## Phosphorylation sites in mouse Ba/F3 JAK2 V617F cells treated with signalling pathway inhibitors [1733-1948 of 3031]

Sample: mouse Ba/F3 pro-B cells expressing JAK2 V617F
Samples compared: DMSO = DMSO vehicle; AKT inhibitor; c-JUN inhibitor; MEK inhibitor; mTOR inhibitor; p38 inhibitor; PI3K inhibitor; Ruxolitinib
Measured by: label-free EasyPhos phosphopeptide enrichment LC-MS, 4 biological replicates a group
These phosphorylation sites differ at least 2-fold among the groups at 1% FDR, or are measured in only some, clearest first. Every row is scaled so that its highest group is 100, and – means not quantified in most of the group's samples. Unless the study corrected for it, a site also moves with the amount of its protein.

gene	site	protein_id	protein_name	DMSO	AKT inhibitor	c-JUN inhibitor	MEK inhibitor	mTOR inhibitor	p38 inhibitor	PI3K inhibitor	Ruxolitinib
Hnrnpa0	S88	Q9CX86	Heterogeneous nuclear ribonucleoprotein A0	73	53	63	34	46	61	100	29
Add3	S42	Q9QYB5	Gamma-adducin	–	76	33	75	100	89	–	–
Brd7	S289	O88665	Bromodomain-containing protein 7	32	35	53	29	53	66	100	29
Bclaf1	S267	Q8K019	Bcl-2-associated transcription factor 1	100	45	68	47	46	55	90	46
Rptor	S863	Q8K4Q0	Regulatory-associated protein of mTOR	91	76	58	100	84	74	25	40
Nek6	S13	Q9ES70	Serine/threonine-protein kinase Nek6	–	87	61	33	100	94	41	90
Prrc2a	S1002	Q7TSC1	Protein PRRC2A	100	59	–	87	75	98	63	53
Casc3	S145	Q8K3W3	Protein CASC3	41	67	59	77	57	55	100	31
Card9	S425	A2AIV8	Caspase recruitment domain-containing protein 9	75	71	62	77	100	45	31	45
Q922C1	S377	Q922C1	Uncharacterized protein C19orf44 homolog	49	48	73	100	47	61	50	36
Erc1	S21	Q99MI1	ELKS/Rab6-interacting/CAST family member 1	61	41	46	100	60	90	81	51
Gtse1	S460	Q8R080	G2 and S phase-expressed protein 1	42	74	41	49	93	67	100	56
Smarcd2	S203	Q99JR8	SWI/SNF-related matrix-associated actin-dependent regulator of chromatin subfamily D member 2	51	–	100	40	84	63	–	70
Kdm3b	S774	Q6ZPY7	Lysine-specific demethylase 3B	56	51	–	–	52	100	58	26
Chd4	S1524	Q6PDQ2	Chromodomain-helicase-DNA-binding protein 4	40	100	75	67	71	77	92	60
Nfkb1	S897	P25799	Nuclear factor NF-kappa-B p105 subunit	100	60	62	100	90	89	43	–
Cd44	S742	P15379	CD44 antigen	81	79	56	63	100	58	48	34
Nek7	T191 and/or S195	Q9ES74	Serine/threonine-protein kinase Nek7	51	43	73	–	42	54	32	100
Ralgapa1	S739	Q6GYP7	Ral GTPase-activating protein subunit alpha-1	100	75	48	90	45	91	78	75
Pdlim2	S204	Q8R1G6	PDZ and LIM domain protein 2	67	79	40	66	97	100	72	60
Mrtfa	S351	Q8K4J6	Myocardin-related transcription factor A	63	77	70	56	94	47	100	67
Rasgrp2	S575	Q9QUG9	RAS guanyl-releasing protein 2	65	69	34	44	51	54	44	100
Srsf7	S260	Q8BL97	Serine/arginine-rich splicing factor 7	69	63	50	85	54	50	100	53
Cdyl	S203	Q9WTK2	Chromodomain Y-like protein	62	37	100	–	74	–	–	–
Znf592	S365	Q8BHZ4	Zinc finger protein 592	100	28	–	95	8	–	35	9
Plekha7	T867	Q3UIL6	Pleckstrin homology domain-containing family A member 7	84	–	100	41	92	73	97	82
Ric1	S1016	Q69ZJ7	Guanine nucleotide exchange factor subunit RIC1	59	79	100	35	52	–	82	66
Wdr70	S641	Q3TWF6	WD repeat-containing protein 70	27	76	86	100	61	45	35	28
Spidr	S80	Q8BGX7	DNA repair-scaffolding protein	84	46	53	48	–	72	84	100
Ofd1	S791	Q80Z25	Centriole and centriolar satellite protein OFD1	43	46	48	100	44	58	66	41
Nfatc2	S860	Q60591	Nuclear factor of activated T-cells, cytoplasmic 2	59	48	49	100	46	91	54	37
Nsun2	S23	Q1HFZ0	RNA cytosine C(5)-methyltransferase NSUN2	85	46	63	81	54	78	100	40
Mki67	S561	E9PVX6	Proliferation marker protein Ki-67	57	68	–	33	48	62	100	50
Mllt10	S688	O54826	Protein AF-10	55	67	39	29	37	78	71	100
Lrba	S989	Q9ESE1	Lipopolysaccharide-responsive and beige-like anchor protein	69	65	44	59	36	62	64	100
Pcif1	S8	P59114	mRNA (2'-O-methyladenosine-N(6)-)-methyltransferase	69	68	66	100	41	44	55	53
Hs1bp3	S158	Q3TC93	HCLS1-binding protein 3	37	100	40	55	80	70	28	45
Ankhd1	S1612	E9PUR0	Ankyrin repeat and KH domain containing 1	48	70	78	83	89	64	100	82
Ess2	S394 and/or S398	O70279	Splicing factor ESS-2 homolog	79	76	62	100	94	88	48	49
Ttf2	S119	Q5NC05	Transcription termination factor 2	77	52	43	100	48	70	84	49
Ppp6r1	S738	Q7TSI3	Serine/threonine-protein phosphatase 6 regulatory subunit 1	69	–	31	–	100	–	58	52
Cep170	S256	Q6A065	Centrosomal protein of 170 kDa	55	–	38	84	–	–	–	100
Gbf1	S1318	Q6DFZ1	Golgi-specific brefeldin A-resistance guanine nucleotide exchange factor 1	34	43	100	75	62	60	59	33
Fv4	S677	P11370	Retrovirus-related Env polyprotein from Fv-4 locus	100	68	70	73	83	56	–	43
Lpin2	S243	Q99PI5	Phosphatidate phosphatase LPIN2	61	91	100	78	73	89	62	40
Prrc2c	S1516	Q3TLH4	Protein PRRC2C	92	49	64	80	49	70	100	57
Mast3	S168	Q3U214	Microtubule-associated serine/threonine-protein kinase 3	58	43	46	34	49	100	74	44
Dpf2	S142	Q61103	Zinc finger protein ubi-d4	–	35	100	–	92	–	61	–
Ibtk	S1046	Q6ZPR6	Inhibitor of Bruton tyrosine kinase	94	82	43	43	86	100	72	64
Grk2	S670	Q99MK8	Beta-adrenergic receptor kinase 1	68	81	100	46	91	75	87	64
Anln	S637	Q8K298	Anillin	88	62	46	100	54	–	73	75
Set	S62	Q9EQU5	Protein SET	72	85	100	74	91	73	47	83
Map3k20	S634	Q9ESL4	Mitogen-activated protein kinase kinase kinase 20	87	86	63	100	68	48	51	69
Pcm1	S777	Q9R0L6	Pericentriolar material 1 protein	44	78	54	83	100	59	67	90
Ube2v1	S146	Q9CZY3	Ubiquitin-conjugating enzyme E2 variant 1	100	–	92	79	92	13	–	93
Trmt10a	S313	Q8C1Z8	tRNA methyltransferase 10 homolog A	64	70	63	80	59	100	28	83
Med14	S1133	A2ABV5	Mediator of RNA polymerase II transcription subunit 14	51	100	32	81	44	91	34	51
Rif1	S2178	Q6PR54	Telomere-associated protein RIF1	64	43	–	63	82	29	100	–
Sipa1	S879	P46062	Signal-induced proliferation-associated protein 1	66	43	56	60	43	48	100	44
Scrib	S1209	Q80U72	Protein scribble homolog	100	68	48	77	46	61	61	81
Comt	S261	O88587	Catechol O-methyltransferase	57	59	100	72	80	67	59	47
Macf1	S3085	Q9QXZ0	Microtubule-actin cross-linking factor 1, isoforms 1/2/3/4	65	64	100	46	73	49	78	57
Arid4b	S668	A2CG63	AT-rich interactive domain-containing protein 4B	51	70	37	40	53	31	90	100
Ncl	S303	P09405	Nucleolin	73	100	76	38	87	47	60	69
Dync1li1	S510	Q8R1Q8	Cytoplasmic dynein 1 light intermediate chain 1	95	86	87	35	100	82	60	55
Mink1	S729	Q9JM52	Misshapen-like kinase 1	100	67	36	58	56	85	54	62
Clasp2	S333	Q8BRT1	CLIP-associating protein 2	47	56	43	–	58	95	100	50
Zeb2	S784	Q9R0G7	Zinc finger E-box-binding homeobox 2	100	62	38	95	49	84	54	56
Pds5a	S1303	Q6A026	Sister chromatid cohesion protein PDS5 homolog A	65	100	–	72	44	54	65	74
Stxbp5	S689	Q8K400	Syntaxin-binding protein 5	70	98	44	71	100	33	34	67
Kif5b	S945	Q61768	Kinesin-1 heavy chain	–	77	100	81	92	60	60	39
Ess2	T422 and/or S424	O70279	Splicing factor ESS-2 homolog	59	66	66	100	67	80	–	45
Tpx2	S737	A2APB8	Targeting protein for Xklp2	70	100	40	33	74	75	41	75
Slc7a1	S457	Q09143	High affinity cationic amino acid transporter 1	44	100	90	41	80	40	52	41
Zc3h11a	T179	Q6NZF1	Zinc finger CCCH domain-containing protein 11A	65	89	87	53	100	50	78	66
P2ry1	S354	P49650	P2Y purinoceptor 1	50	100	75	51	73	75	43	68
Washc2	T322	Q6PGL7	WASH complex subunit 2	–	65	36	–	60	71	–	100
Mphosph8	S164	Q3TYA6	M-phase phosphoprotein 8	–	53	100	71	87	–	38	–
Slk	S340	O54988	STE20-like serine/threonine-protein kinase	43	89	88	66	100	72	96	87
Ctdp1	S502	Q7TSG2	RNA polymerase II subunit A C-terminal domain phosphatase	65	87	70	61	–	84	100	31
Strn3	S229	Q9ERG2	Striatin-3	83	78	86	80	100	90	44	77
Atrx	T583	Q61687	Transcriptional regulator ATRX	–	51	38	–	53	61	74	100
Hirip3	S205	Q8BLH7	HIRA-interacting protein 3	47	76	100	56	83	61	86	69
Sp110	S177	Q8BVK9	Sp110 nuclear body protein	59	100	63	38	64	44	74	48
Numb	S636	Q9QZS3	Protein numb homolog	40	–	100	89	70	–	–	58
Crtc3	S162	Q91X84	CREB-regulated transcription coactivator 3	100	–	45	–	41	–	36	–
Ncoa5	S378	Q91W39	Nuclear receptor coactivator 5	88	63	43	100	86	73	75	41
Sipa1l1	S1418	Q8C0T5	Signal-induced proliferation-associated 1-like protein 1	100	–	94	61	–	27	–	–
Pum3	S99	Q8BKS9	Pumilio homolog 3	54	89	91	71	29	63	100	95
Arhgap25	S408	Q8BYW1	Rho GTPase-activating protein 25	59	100	100	37	73	42	90	39
Daxx	S515	O35613	Death domain-associated protein 6	–	–	100	–	70	–	26	–
Clint1	S235	Q99KN9	Clathrin interactor 1	43	32	28	54	49	34	100	83
Lmtk2	S1276 and/or S1277 and/or S1279	Q3TYD6	Serine/threonine-protein kinase LMTK2	60	58	32	45	67	57	42	100
Numa1	S1835	E9Q7G0	Nuclear mitotic apparatus protein 1	32	81	28	89	41	44	100	34
Wdr44	S50	Q6NVE8	WD repeat-containing protein 44	68	64	37	99	45	54	100	41
Pop5	S157 and/or S159	Q9DB28	Ribonuclease P/MRP protein subunit POP5	74	–	37	–	–	100	43	–
Brca1	T503	P48754	Breast cancer type 1 susceptibility protein homolog	49	56	72	29	74	37	67	100
Atf4	S247	Q06507	Cyclic AMP-dependent transcription factor ATF-4	–	84	90	90	52	100	–	47
Zc3h18	S71	Q0P678	Zinc finger CCCH domain-containing protein 18	32	60	45	66	36	60	100	47
Ssrp1	S659	Q08943	FACT complex subunit SSRP1	100	66	68	92	76	90	48	98
Lrba	S1219	Q9ESE1	Lipopolysaccharide-responsive and beige-like anchor protein	97	26	39	–	41	–	57	100
Tcof1	S1242	O08784	Treacle protein	100	39	27	57	32	84	43	57
Gigyf2	T383	Q6Y7W8	GRB10 interacting GYF protein 2	57	66	43	66	55	100	43	91
Eif2s2	S105	Q99L45	Eukaryotic translation initiation factor 2 subunit 2	68	76	100	67	62	74	42	61
Wiz	S1139	O88286	Protein Wiz	85	–	44	–	48	100	77	60
Tbcel	S41	Q8C5W3	Tubulin-specific chaperone cofactor E-like protein	78	96	53	72	100	57	42	45
Epb4.1	S94	A2A842	Protein 4.1	66	59	–	–	100	72	–	31
Wiz	S1045	O88286	Protein Wiz	69	95	70	65	100	74	82	48
Rybp	S130	Q8CCI5	RING1 and YY1-binding protein	100	77	32	47	83	–	74	93
Vps13d	S1722	B1ART1	Vacuolar protein sorting 13D	100	43	46	–	57	55	–	86
Sltm	S344	Q8CH25	SAFB-like transcription modulator	90	63	27	79	42	52	100	31
Bod1l	S2797	E9Q6J5	Biorientation of chromosomes in cell division protein 1-like 1	–	77	43	82	100	56	85	79
Bmp2k	S1012	Q91Z96	BMP-2-inducible protein kinase	47	60	56	57	80	41	67	100
Arfgef1	S1563	G3X9K3	Brefeldin A-inhibited guanine nucleotide-exchange protein 1	73	55	100	69	67	73	46	53
Numb	S241 and/or S244	Q9QZS3	Protein numb homolog	–	100	–	–	77	33	46	–
Synj1	S1175	Q8CHC4	Synaptojanin-1	88	52	–	100	59	64	40	69
Add1	T358	Q9QYC0	Alpha-adducin	79	100	27	49	64	61	–	86
Cbfb	S173	Q08024	Core-binding factor subunit beta	100	62	64	83	27	65	59	78
Gpatch4	S258	Q3TFK5	G patch domain-containing protein 4	81	30	77	100	67	84	98	–
Ptbp3	S425	Q8BHD7	Polypyrimidine tract-binding protein 3	100	64	52	93	59	80	52	48
Lin52	S48	Q8CD94	Protein lin-52 homolog	46	72	55	–	68	50	100	65
Tmf1	S326	B9EKI3	TATA element modulatory factor	80	88	–	90	100	40	100	–
Uhrf1	S91	Q8VDF2	E3 ubiquitin-protein ligase UHRF1	100	58	40	45	34	68	62	82
Tmpo	T74	Q61033	Lamina-associated polypeptide 2, isoforms alpha/zeta	100	78	28	43	90	87	85	89
Srrm2	T1425	Q8BTI8	Serine/arginine repetitive matrix protein 2	44	–	54	53	–	48	100	60
Hirip3	T141	Q8BLH7	HIRA-interacting protein 3	71	39	100	89	74	82	79	57
Atrx	S912	Q61687	Transcriptional regulator ATRX	55	42	97	66	65	71	100	50
Rnf214	S506	Q8BFU3	RING finger protein 214	69	–	–	–	100	38	47	50
Dyrk1a	Y321	Q61214	Dual specificity tyrosine-phosphorylation-regulated kinase 1A	100	–	17	–	–	–	–	–
Ivns1abp	S322	Q920Q8	Influenza virus NS1A-binding protein homolog	47	71	90	61	67	65	87	100
Spn	S347	P15702	Leukosialin	62	75	38	83	70	87	79	100
Fip1l1	S280	Q9D824	Pre-mRNA 3'-end-processing factor FIP1	100	64	72	85	59	78	67	48
Nup133	S479	Q8R0G9	Nuclear pore complex protein Nup133	100	28	58	37	71	46	–	93
Ece2	T6	Q80Z60-3	Endothelin-converting enzyme 2	–	100	82	28	55	72	93	44
Rps6kb2	S417	Q9Z1M4	Ribosomal protein S6 kinase beta-2	29	35	100	–	41	–	40	52
Srrm2	S1518	Q8BTI8	Serine/arginine repetitive matrix protein 2	37	86	–	100	–	72	54	–
Huwe1	T3927	Q7TMY8	E3 ubiquitin-protein ligase HUWE1	74	74	86	30	62	100	83	91
Foxk2	S161	Q3UCQ1	Forkhead box protein K2	100	55	62	–	40	73	75	59
Rif1	S1681	Q6PR54	Telomere-associated protein RIF1	51	53	46	47	69	51	100	72
Tbc1d9b	S1155	Q5SVR0	TBC1 domain family member 9B	36	57	100	–	83	–	–	60
Lmnb1	T21	P14733	Lamin-B1	57	97	68	45	100	43	94	56
Nckap5l	S494	Q6GQX2	Nck-associated protein 5-like	100	67	44	80	85	44	96	45
Slco3a1	T672	Q8R3L5	Solute carrier organic anion transporter family member 3A1	100	55	62	–	43	78	61	–
Rbm45	S320	Q8BHN5	RNA-binding protein 45	–	45	90	–	54	55	100	–
Reps1	T481	O54916	RalBP1-associated Eps domain-containing protein 1	49	83	39	38	100	–	42	35
Kifc1	S492	Q9QWT9	Kinesin-like protein KIFC1	100	54	49	50	41	61	34	55
Tra2a	S259	Q6PFR5	Transformer-2 protein homolog alpha	44	62	55	90	74	100	66	77
Mtcl2	S1536	E1U8D0	Microtubule cross-linking factor 2	77	58	61	100	72	86	72	48
Brd7	S279	O88665	Bromodomain-containing protein 7	71	63	28	74	51	83	100	65
Cog3	S528	Q8CI04	Conserved oligomeric Golgi complex subunit 3	65	73	65	50	56	57	58	100
Zc3hc1	S410	Q80YV2	Zinc finger C3HC-type protein 1	43	60	55	75	52	46	65	100
Cd2ap	S404	Q9JLQ0	CD2-associated protein	100	94	40	97	–	100	92	–
Nsmce4a	S373	G3XA30	Non-structural maintenance of chromosomes element 4	42	74	100	95	50	73	52	100
Carhsp1	S42	Q9CR86	Calcium-regulated heat stable protein 1	78	58	54	100	71	81	49	55
Bclaf1	S263	Q8K019	Bcl-2-associated transcription factor 1	29	44	100	39	61	–	88	33
Pwp1	S49	Q99LL5	Periodic tryptophan protein 1 homolog	43	57	83	64	57	52	100	40
Pcm1	S384	Q9R0L6	Pericentriolar material 1 protein	60	62	42	77	76	63	100	37
Arhgap17	T730	Q3UIA2	Rho GTPase-activating protein 17	56	53	43	28	61	47	100	83
Tcf20	S603	Q9EPQ8	Transcription factor 20	79	51	64	100	44	65	55	64
Kidins220	T1380	E9Q9B7	Kinase D-interacting substrate of 220 kDa	48	100	32	48	69	37	40	48
Arfip1	S39	G5E8V9	Arfaptin-1	–	46	–	71	–	39	68	100
Mdm2	S161	P23804	E3 ubiquitin-protein ligase Mdm2	60	100	85	68	80	56	89	44
Cep350	S2421	E9Q309	Centrosome-associated protein 350	80	44	51	88	33	30	100	30
Lpin1	S285	Q91ZP3	Phosphatidate phosphatase LPIN1	–	24	11	100	9	–	–	–
Ssbp3	S355	Q9D032	Single-stranded DNA-binding protein 3	100	51	27	–	54	52	49	57
Phf8	T764	Q80TJ7	Histone lysine demethylase PHF8	41	74	92	58	100	–	100	81
Hirip3	T135	Q8BLH7	HIRA-interacting protein 3	73	65	100	80	82	86	65	47
Cdk13	T1147	Q69ZA1	Cyclin-dependent kinase 13	78	–	52	–	34	100	45	48
Baz2a	S135	Q91YE5	Bromodomain adjacent to zinc finger domain protein 2A	100	45	62	81	40	53	49	–
Osbpl3	S405	Q9DBS9	Oxysterol-binding protein	66	100	70	27	59	–	54	92
Pcm1	S116	Q9R0L6	Pericentriolar material 1 protein	35	11	–	100	–	–	–	15
Mki67	S2649	E9PVX6	Proliferation marker protein Ki-67	93	68	36	93	46	100	76	76
Srbd1	S951	Q497V5	S1 RNA-binding domain-containing protein 1	–	83	41	–	100	81	69	–
Canx	S56	P35564	Calnexin	87	100	77	92	80	49	28	–
Tcof1	S765	O08784	Treacle protein	59	68	60	47	57	60	100	79
Dsn1	S79	Q9CYC5	Kinetochore-associated protein DSN1 homolog	97	100	38	56	78	100	74	96
Hdlbp	S31	Q8VDJ3	Vigilin	78	60	81	100	54	63	58	37
Cad	S1038	B2RQC6	Multifunctional protein CAD	63	73	100	45	100	43	76	48
Nherf1	S289	P70441	Na(+)/H(+) exchange regulatory cofactor NHE-RF1	70	72	82	79	31	80	90	100
Sp110	S322	Q8BVK9	Sp110 nuclear body protein	63	100	85	91	38	84	61	84
Huwe1	S2594	Q7TMY8	E3 ubiquitin-protein ligase HUWE1	–	–	100	48	–	–	44	–
Fyttd1	S23	Q91Z49	UAP56-interacting factor	62	67	38	100	70	68	60	52
Irf2bpl	S641	Q8K3X4	Probable E3 ubiquitin-protein ligase IRF2BPL	74	61	68	68	48	71	64	100
Tlk1	S22	Q8C0V0	Serine/threonine-protein kinase tousled-like 1	100	84	48	80	91	75	73	73
Sgo1	S120	Q9CXH7	Shugoshin 1	56	99	–	40	70	100	90	35
Cspp1	S405	B2RX88	Centrosome and spindle pole associated protein 1	73	76	60	43	100	97	86	–
Sash3	S42	Q8K352	SAM and SH3 domain-containing protein 3	63	85	70	28	55	47	100	81
Fyb1	S203	O35601	FYN-binding protein 1	53	–	100	–	68	–	–	99
Iws1	S196	Q8C1D8	Protein IWS1 homolog	41	46	47	34	–	32	58	100
Ripk1	S321 and/or S332	Q60855	Receptor-interacting serine/threonine-protein kinase 1	43	51	100	–	79	–	71	81
Ddx21	S89	Q9JIK5	Nucleolar RNA helicase 2	50	69	38	78	51	52	100	71
Rif1	S391	Q6PR54	Telomere-associated protein RIF1	51	49	36	29	59	61	100	65
Apbb1ip	S532	Q8R5A3	Amyloid beta A4 precursor protein-binding family B member 1-interacting protein	84	45	42	51	86	67	100	50
Arhgap28	S63	Q8BN58	Rho GTPase-activating protein 28	50	81	100	51	75	41	67	94
Hcfc1	S1516	Q61191	Host cell factor 1	100	52	55	38	61	74	91	82
Slx4	S878	Q6P1D7	Structure-specific endonuclease subunit SLX4	90	100	42	52	40	39	86	72
Ambra1	S1206	A2AH22	Activating molecule in BECN1-regulated autophagy protein 1	85	50	56	100	46	79	69	62
Cep350	S1582 and/or S1585	E9Q309	Centrosome-associated protein 350	59	69	76	60	62	42	100	63
Dclre1c	S361	Q8K4J0	Protein artemis	88	90	–	33	–	100	–	91
Spen	S2128	Q62504	Msx2-interacting protein	43	48	48	76	44	60	71	100
Ofd1	S779	Q80Z25	Centriole and centriolar satellite protein OFD1	71	89	45	75	97	100	84	61
Srrm1	S664	Q52KI8	Serine/arginine repetitive matrix protein 1	52	39	49	100	48	74	45	54
Ssrp1	S667	Q08943	FACT complex subunit SSRP1	100	35	–	15	–	16	21	31
Hsf1	S303	P38532	Heat shock factor protein 1	100	84	79	54	73	67	67	35
Q3U6N9	S31	Q3U6N9	UPF0488 protein C8orf33 homolog	74	46	100	65	74	48	80	41
Cenpu	S106	Q8C4M7	Centromere protein U	47	75	100	48	73	72	63	68
Cnot3	S299	Q8K0V4	CCR4-NOT transcription complex subunit 3	66	52	48	79	57	79	100	53
Ece2	S9	Q80Z60-3	Endothelin-converting enzyme 2	–	98	63	–	95	39	100	31
G3bp1	T268	P97855	Ras GTPase-activating protein-binding protein 1	98	74	46	74	86	100	87	70
Junb	S248	P09450	Transcription factor JunB	69	73	74	49	94	35	100	64
Thrap3	S53	Q569Z6	Thyroid hormone receptor-associated protein 3	55	63	35	67	39	77	70	100
Snx17	S409	Q8BVL3	Sorting nexin-17	72	100	34	86	28	56	41	68
Bacc1	S145 and/or S149	Q9DCT6	BPTF-associated chromatin complex component 1	43	43	47	100	49	43	44	–
Ticrr	S599	Q8BQ33	Treslin	84	49	100	69	73	72	63	52
Brwd1	S1857	Q921C3	Bromodomain and WD repeat-containing protein 1	60	35	64	100	58	87	42	39
Zcchc8	T499	Q9CYA6	Zinc finger CCHC domain-containing protein 8	47	82	100	35	–	33	84	61